# Proteins of intact and injured rat spinal cord segments after cryoapplication or compression injury

Male Sprague-Dawley rats received a unilateral spinal cord injury at the thoracolumbar level (vertebra Th13). The injury was made either by a copper probe supercooled in liquid nitrogen (cryoapplication) or by the same probe pressed on with a 50 g load (compression). Fifteen hours later, the injured segment (Th12–L1) and an adjacent cranial segment (Th9–Th11) were collected and compared with the corresponding segment from uninjured rats. Soluble proteins from tissue homogenates were measured by label-free mass spectrometry.

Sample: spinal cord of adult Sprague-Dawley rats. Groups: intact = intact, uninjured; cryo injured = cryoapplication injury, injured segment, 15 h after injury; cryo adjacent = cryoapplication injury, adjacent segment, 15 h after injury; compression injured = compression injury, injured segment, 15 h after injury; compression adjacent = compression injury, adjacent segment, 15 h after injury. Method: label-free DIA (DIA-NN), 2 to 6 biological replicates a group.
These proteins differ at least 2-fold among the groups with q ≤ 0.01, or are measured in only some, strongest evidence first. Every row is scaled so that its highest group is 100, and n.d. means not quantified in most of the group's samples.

Serpina3n – Serine protease inhibitor A3N; intact = 2, cryo injured = 100, cryo adjacent = 45, compression injured = 12, compression adjacent = 12
F10 – Coagulation factor X; intact = 3, cryo injured = 100, cryo adjacent = 7, compression injured = 5, compression adjacent = 4
Proz – Vitamin K-dependent protein Z; intact = 5, cryo injured = 100, cryo adjacent = 8, compression injured = 7, compression adjacent = 6
F2 – Prothrombin; intact = 5, cryo injured = 100, cryo adjacent = 16, compression injured = 9, compression adjacent = 7
Serpina10 – Protein Z-dependent protease inhibitor; intact = 4, cryo injured = 100, cryo adjacent = 19, compression injured = 9, compression adjacent = 7
Orm1 – Alpha-1-acid glycoprotein; intact = 5, cryo injured = 100, cryo adjacent = 50, compression injured = 14, compression adjacent = 16
Hp – Haptoglobin; intact = 4, cryo injured = 100, cryo adjacent = 48, compression injured = 22, compression adjacent = 21
Cfhr1 – Complement factor H-related 1; intact = 7, cryo injured = 100, cryo adjacent = 45, compression injured = 14, compression adjacent = 11
Kng1 – Kininogen 1; intact = 5, cryo injured = 100, cryo adjacent = 55, compression injured = 21, compression adjacent = 26
Apoh – Beta-2-glycoprotein 1; intact = 6, cryo injured = 100, cryo adjacent = 27, compression injured = 10, compression adjacent = 7
F9 – Coagulation factor IX; intact = 7, cryo injured = 100, cryo adjacent = 20, compression injured = 8, compression adjacent = 8
Pros1 – Vitamin K-dependent protein S; intact = 8, cryo injured = 100, cryo adjacent = 13, compression injured = 10, compression adjacent = 9
Vtn – Aa1018; intact = 7, cryo injured = 100, cryo adjacent = 20, compression injured = 12, compression adjacent = 10
C9 – Complement component C9; intact = 7, cryo injured = 100, cryo adjacent = 44, compression injured = 14, compression adjacent = 14
Plg – Plasminogen; intact = 7, cryo injured = 100, cryo adjacent = 43, compression injured = 11, compression adjacent = 10
P02761 – Major urinary protein; intact = 8, cryo injured = 100, cryo adjacent = 63, compression injured = 14, compression adjacent = 17
Apoc1 – Apolipoprotein C-I; intact = 8, cryo injured = 100, cryo adjacent = 18, compression injured = 13, compression adjacent = 11
Gc – Vitamin D-binding protein; intact = 8, cryo injured = 100, cryo adjacent = 62, compression injured = 15, compression adjacent = 13
Agt – Angiotensinogen; intact = 16, cryo injured = 100, cryo adjacent = 71, compression injured = 25, compression adjacent = 20
Map1 – T-kininogen 1; intact = 7, cryo injured = 100, cryo adjacent = 58, compression injured = 27, compression adjacent = 29
Serpina4 – Serpin family A member 4; intact = 8, cryo injured = 100, cryo adjacent = 55, compression injured = 11, compression adjacent = 8
Mt2 – Metallothionein-2; intact = 17, cryo injured = 79, cryo adjacent = 100, compression injured = 50, compression adjacent = 26
Selenop – Selenoprotein P; intact = 12, cryo injured = 100, cryo adjacent = 66, compression injured = 18, compression adjacent = 18
Hpx – Hemopexin; intact = 9, cryo injured = 100, cryo adjacent = 55, compression injured = 17, compression adjacent = 19
Rbp4 – Retinol-binding protein 4; intact = 8, cryo injured = 100, cryo adjacent = 62, compression injured = 13, compression adjacent = 10
Cfh – Complement factor H; intact = 11, cryo injured = 100, cryo adjacent = 70, compression injured = 19, compression adjacent = 23
Mt1 – Metallothionein-1; intact = 14, cryo injured = 70, cryo adjacent = 100, compression injured = 43, compression adjacent = 24
Serpinc1 – Antithrombin-III; intact = 9, cryo injured = 100, cryo adjacent = 63, compression injured = 15, compression adjacent = 12
Fetub – Fetuin-B; intact = 9, cryo injured = 100, cryo adjacent = 64, compression injured = 15, compression adjacent = 13
Cfb – Complement factor B; intact = 11, cryo injured = 100, cryo adjacent = 68, compression injured = 19, compression adjacent = 15
Proc – Vitamin K-dependent protein C; intact = 16, cryo injured = 100, cryo adjacent = 40, compression injured = 21, compression adjacent = 21
Ttr – Transthyretin; intact = 11, cryo injured = 100, cryo adjacent = 74, compression injured = 16, compression adjacent = 13
C3 – Complement C3; intact = 12, cryo injured = 100, cryo adjacent = 62, compression injured = 19, compression adjacent = 19
C6 – Complement component C6; intact = 25, cryo injured = 100, cryo adjacent = 50, compression injured = 24, compression adjacent = 24
Tf – Serotransferrin; intact = 16, cryo injured = 100, cryo adjacent = 69, compression injured = 19, compression adjacent = 16
Cd14 – Monocyte differentiation antigen CD14; intact = 22, cryo injured = 61, cryo adjacent = 100, compression injured = 43, compression adjacent = 27
Dlgap5 – DLG associated protein 5; intact = 23, cryo injured = 100, cryo adjacent = 39, compression injured = 29, compression adjacent = 35
Clu – Clusterin; intact = 28, cryo injured = 100, cryo adjacent = 79, compression injured = 42, compression adjacent = 31
Ctdnep1 – CTD nuclear envelope phosphatase 1; intact = 34, cryo injured = 100, cryo adjacent = 70, compression injured = 53, compression adjacent = 60
Prmt8 – type I protein arginine methyltransferase; intact = 49, cryo injured = 96, cryo adjacent = 80, compression injured = 40, compression adjacent = 100
Kcnb2 – Potassium voltage-gated channel subfamily B member 2; intact = 100, cryo injured = 34, cryo adjacent = 72, compression injured = 94, compression adjacent = 99
Tmem165 – Putative divalent cation/proton antiporter TMEM165; intact = n.d., cryo injured = 100, cryo adjacent = 45, compression injured = 30, compression adjacent = 51
Eng – Endoglin; intact = 38, cryo injured = 81, cryo adjacent = 100, compression injured = 65, compression adjacent = 39
Minpp1 – Multiple inositol polyphosphate phosphatase 1; intact = 46, cryo injured = 100, cryo adjacent = 80, compression injured = 60, compression adjacent = 48
Rbm14 – RNA-binding protein 14; intact = 100, cryo injured = 37, cryo adjacent = 52, compression injured = 63, compression adjacent = 62
Map2k5 – Dual specificity mitogen-activated protein kinase kinase 5; intact = 41, cryo injured = 100, cryo adjacent = 65, compression injured = 47, compression adjacent = 43
Itih3 – Inter-alpha-trypsin inhibitor heavy chain H3; intact = 42, cryo injured = 100, cryo adjacent = 73, compression injured = 68, compression adjacent = 51
Rbm5 – RNA-binding protein 5; intact = 100, cryo injured = 40, cryo adjacent = n.d., compression injured = 42, compression adjacent = 61
Hk2 – Hexokinase-2; intact = 41, cryo injured = 75, cryo adjacent = 100, compression injured = 53, compression adjacent = 46
Il1rap – Interleukin-1 receptor accessory protein; intact = 43, cryo injured = 100, cryo adjacent = 90, compression injured = 53, compression adjacent = 44
Sema7a – Semaphorin-7A; intact = 47, cryo injured = 81, cryo adjacent = 100, compression injured = 71, compression adjacent = 50
Eif2s3 – Eukaryotic translation initiation factor 2 subunit 3, X-linked; intact = 50, cryo injured = 93, cryo adjacent = 84, compression injured = 65, compression adjacent = 100

Most rows that vary are plasma proteins that peak in the cryo-injured segment: coagulation factors, complement components, haptoglobin, hemopexin and serine protease inhibitors. This fits leakage of plasma through a damaged blood–spinal cord barrier rather than local synthesis. Metallothioneins 1 and 2 instead peak in the segment next to the cryoinjury, and the astrocyte injury marker Serpina3n is very low in intact cord.